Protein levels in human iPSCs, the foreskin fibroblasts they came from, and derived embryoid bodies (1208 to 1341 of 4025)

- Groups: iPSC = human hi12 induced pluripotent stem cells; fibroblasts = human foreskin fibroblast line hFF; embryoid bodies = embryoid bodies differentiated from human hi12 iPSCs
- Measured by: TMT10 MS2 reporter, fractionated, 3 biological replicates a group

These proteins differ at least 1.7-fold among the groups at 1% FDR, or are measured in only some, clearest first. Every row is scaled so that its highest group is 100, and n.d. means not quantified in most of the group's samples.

Gene name,Accession,Name,iPSC,fibroblasts,embryoid bodies
CDK5RAP1,Q96SZ6,Mitochondrial tRNA methylthiotransferase CDK5RAP1,100,26,65
RAB11FIP4,Q86YS3,Rab11 family-interacting protein 4,100,20,48
ATP7A,Q04656,Copper-transporting ATPase 1,25,100,34
ACOT1/ACOT2,Q86TX2,Acyl-coenzyme A thioesterase 1,37,100,29
SLAIN2,Q9P270,SLAIN motif-containing protein 2,33,100,40
PEX11B,O96011,Peroxisomal membrane protein 11B,28,100,43
KIF13A,Q9H1H9,Kinesin-like protein KIF13A,34,100,35
RASA3,Q14644,Ras GTPase-activating protein 3,35,100,30
EHHADH,Q08426,Peroxisomal bifunctional enzyme,35,100,19
GSTT2B/GSTT2,P0CG30,Glutathione S-transferase theta-2B,33,100,30
PDCD2,Q16342,Programmed cell death protein 2,100,33,66
PDCD2L,Q9BRP1,Programmed cell death protein 2-like,100,27,48
KDM6A,O15550,Lysine-specific demethylase 6A,84,27,100
VCAN,P13611,Versican core protein,100,49,31
MCM3,P25205,DNA replication licensing factor MCM3,100,33,90
SEC11C,Q9BY50,Signal peptidase complex catalytic subunit SEC11C,26,100,25
KIF4A,O95239,Chromosome-associated kinesin KIF4A,74,34,100
ZNF787,Q6DD87,Zinc finger protein 787,90,20,100
SDK2,Q58EX2,Protein sidekick-2,27,19,100
MAP4,P27816,Microtubule-associated protein 4,38,100,35
CBR1,P16152,Carbonyl reductase [NADPH] 1,76,100,35
CDCP1,Q9H5V8,CUB domain-containing protein 1,100,46,29
ASPM,Q8IZT6,Abnormal spindle-like microcephaly-associated protein,100,30,79
STEAP1,Q9UHE8,STEAP1 protein,20,100,10
RAB11FIP2,Q7L804,Rab11 family-interacting protein 2,25,100,62
PRR5,P85299,Proline-rich protein 5,100,11,27
SOX11,P35716,Transcription factor SOX-11,57,24,100
TMEM120A,Q9BXJ8,Transmembrane protein 120A,27,100,44
IDH3A,P50213,"Isocitrate dehydrogenase [NAD] subunit alpha, mitochondrial",53,100,34
USP11,P51784,Ubiquitin carboxyl-terminal hydrolase 11,79,36,100
MEAK7,Q6P9B6,MTOR-associated protein MEAK7,28,100,30
LMF2,Q9BU23,Lipase maturation factor 2,31,100,38
NAGA,P17050,Alpha-N-acetylgalactosaminidase,25,100,44
PPP1R18,Q6NYC8,Phostensin,18,100,34
ZMYM4,Q5VZL5,Zinc finger MYM-type protein 4,80,35,100
ITCH,Q96J02,E3 ubiquitin-protein ligase Itchy homolog,32,100,34
COMMD5,Q9GZQ3,COMM domain-containing protein 5,28,100,36
PLEKHG3,A1L390,Pleckstrin homology domain-containing family G member 3,100,31,99
MCM2,P49736,DNA replication licensing factor MCM2,97,34,100
COMMD4,Q9H0A8,COMM domain-containing protein 4,29,100,34
PICALM,Q13492,Phosphatidylinositol-binding clathrin assembly protein,34,100,45
NFKB2,Q00653,Nuclear factor NF-kappa-B p100 subunit,25,100,45
SH3BP4,Q9P0V3,SH3 domain-binding protein 4,35,100,40
LPCAT2,Q7L5N7,Lysophosphatidylcholine acyltransferase 2,29,100,35
AKT3,Q9Y243,RAC-gamma serine/threonine-protein kinase,24,100,48
EHD4,Q9H223,EH domain-containing protein 4,50,100,33
MYL9,P24844,Myosin regulatory light polypeptide 9,27,100,36
PLEKHO2,Q8TD55,Pleckstrin homology domain-containing family O member 2,43,100,33
FBN3,Q75N90,Fibrillin-3,56,25,100
ELMO1,Q92556,Engulfment and cell motility protein 1,77,26,100
FGD4,Q96M96,"FYVE, RhoGEF and PH domain-containing protein 4",100,33,60
CDKN1B,P46527,Cyclin-dependent kinase inhibitor 1B,20,100,57
PHF8,Q9UPP1,Histone lysine demethylase PHF8,70,29,100
SPARC,P09486,SPARC,25,100,58
AP1S1,P61966,AP-1 complex subunit sigma-1A,30,100,24
DDX12P,Q92771,Putative ATP-dependent DNA helicase DDX12,100,26,82
MARK1,Q9P0L2,Serine/threonine-protein kinase MARK1,100,20,91
IDH2,P48735,"Isocitrate dehydrogenase [NADP], mitochondrial",36,95,100
AFAP1,Q8N556,Actin filament-associated protein 1,33,100,40
SETDB1,Q15047,Histone-lysine N-methyltransferase SETDB1,100,34,92
ARHGEF19,Q8IW93,Rho guanine nucleotide exchange factor 19,22,100,51
RBCK1,Q9BYM8,RanBP-type and C3HC4-type zinc finger-containing protein 1,44,100,33
RAD51AP1,Q96B01,RAD51-associated protein 1,100,28,86
MSI2,Q96DH6,RNA-binding protein Musashi homolog 2,30,27,100
PXDN,Q92626,Peroxidasin homolog,51,100,34
SLC39A7,Q92504,Zinc transporter SLC39A7,29,100,34
ZNF649,Q9BS31,Zinc finger protein 649,100,31,62
PAPOLG,Q9BWT3,Poly(A) polymerase gamma,100,29,85
INPP1,P49441,Inositol polyphosphate 1-phosphatase,n.d.,100,18
LYSMD2,Q8IV50,LysM and putative peptidoglycan-binding domain-containing protein 2,37,100,26
TIMELESS,Q9UNS1,Protein timeless homolog,83,33,100
P4HA1,P13674,Prolyl 4-hydroxylase subunit alpha-1,23,100,32
MAST1,Q9Y2H9,Microtubule-associated serine/threonine-protein kinase 1,16,100,18
PARP2,Q9UGN5,Poly [ADP-ribose] polymerase 2,93,36,100
TFAM,Q00059,"Transcription factor A, mitochondrial",100,32,88
KDM5B,Q9UGL1,Lysine-specific demethylase 5B,80,34,100
APOD,P05090,Apolipoprotein D,100,30,25
CRACD,Q6ZU35,Capping protein-inhibiting regulator of actin dynamics,54,28,100
MTFP1,Q9UDX5,Mitochondrial fission process protein 1,100,30,73
NEK6,Q9HC98,Serine/threonine-protein kinase Nek6,30,100,38
PIN4,Q9Y237,Peptidyl-prolyl cis-trans isomerase NIMA-interacting 4,70,29,100
SPR,P35270,Sepiapterin reductase,51,100,30
MEGF6,O75095,Multiple epidermal growth factor-like domains protein 6,26,100,54
TMEM192,Q8IY95,Transmembrane protein 192,30,100,32
WASHC3,Q9Y3C0,WASH complex subunit 3,33,100,35
ORC5,O43913,Origin recognition complex subunit 5,100,33,87
SFXN2,Q96NB2,Sideroflexin-2,82,28,100
LIPA,P38571,Lysosomal acid lipase/cholesteryl ester hydrolase,33,100,22
ARL14EP,Q8N8R7,ARL14 effector protein,87,29,100
MANBA,O00462,Beta-mannosidase,31,100,47
ACTR3B,Q9P1U1,Actin-related protein 3B,100,21,89
CLIP2,Q9UDT6,CAP-Gly domain-containing linker protein 2,35,100,49
TFRC,P02786,Transferrin receptor protein 1,38,100,52
CAMK1,Q14012,Calcium/calmodulin-dependent protein kinase type 1,24,100,63
HPCAL1/HPCA,P37235,Hippocalcin-like protein 1,25,100,71
CLDND1,D6RC11,Claudin domain-containing protein 1,41,100,29
RAB11FIP1,Q6WKZ4,Rab11 family-interacting protein 1,95,34,100
CORO2A,Q92828,Coronin-2A,100,26,41
ORC3,Q9UBD5,Origin recognition complex subunit 3,100,32,86
NSF,P46459,Vesicle-fusing ATPase,39,100,53
TMA16,Q96EY4,Translation machinery-associated protein 16,100,35,87
PACS1,Q6VY07,Phosphofurin acidic cluster sorting protein 1,35,100,43
P3H4,Q92791,Endoplasmic reticulum protein SC65,32,100,48
PLXNB2,O15031,Plexin-B2,34,100,46
KCTD10,Q9H3F6,BTB/POZ domain-containing adapter for CUL3-mediated RhoA degradation protein 3,42,100,31
EZH2,Q15910,Histone-lysine N-methyltransferase EZH2,88,36,100
FOSB,P53539,Protein FosB,25,100,26
SQSTM1,Q13501,Sequestosome-1,28,100,28
CDH2,P19022,Cadherin-2,34,100,97
UBE2S,Q16763,Ubiquitin-conjugating enzyme E2 S,100,27,60
RABGAP1L,B7ZAP0,"Rab GTPase-activating protein 1-like, isoform 10",100,32,53
ERLEC1,Q96DZ1,Endoplasmic reticulum lectin 1,30,100,29
SPRYD7,Q5W111,SPRY domain-containing protein 7,24,100,33
PTMS,P20962,Parathymosin,28,100,90
FTH1,P02794,Ferritin heavy chain,84,100,28
BNIP3,Q12983,BCL2/adenovirus E1B 19 kDa protein-interacting protein 3,29,100,24
HSDL2,Q6YN16,Hydroxysteroid dehydrogenase-like protein 2,35,100,43
SMARCAD1,Q9H4L7,SWI/SNF-related matrix-associated actin-dependent regulator of chromatin subfamily A containing DEAD/H box 1,100,36,93
ASL,P04424,Argininosuccinate lyase,34,100,43
MYDGF,Q969H8,Myeloid-derived growth factor,27,100,31
DOCK7,Q96N67,Dedicator of cytokinesis protein 7,35,100,50
OGFOD1,Q8N543,Prolyl 3-hydroxylase OGFOD1,100,36,86
TOR1AIP2,Q8NFQ8,Torsin-1A-interacting protein 2,45,100,37
MSN,P26038,Moesin,35,100,37
SLC43A1,O75387,Large neutral amino acids transporter small subunit 3,72,100,25
NFXL1,Q6ZNB6,NF-X1-type zinc finger protein NFXL1,100,37,70
BCL7A,Q4VC05,B-cell CLL/lymphoma 7 protein family member A,42,26,100
CHEK2,O96017,Serine/threonine-protein kinase Chk2,100,28,65
PPAT,Q06203,Amidophosphoribosyltransferase,100,35,98
CCDC120,Q96HB5,Coiled-coil domain-containing protein 120,23,100,31
DNASE1L1,P49184,Deoxyribonuclease-1-like 1,23,100,25
ACAA1,P09110,"3-ketoacyl-CoA thiolase, peroxisomal",40,100,32
ID3,Q02535,DNA-binding protein inhibitor ID-3,59,22,100
RAB39A,Q14964,Ras-related protein Rab-39A,100,20,60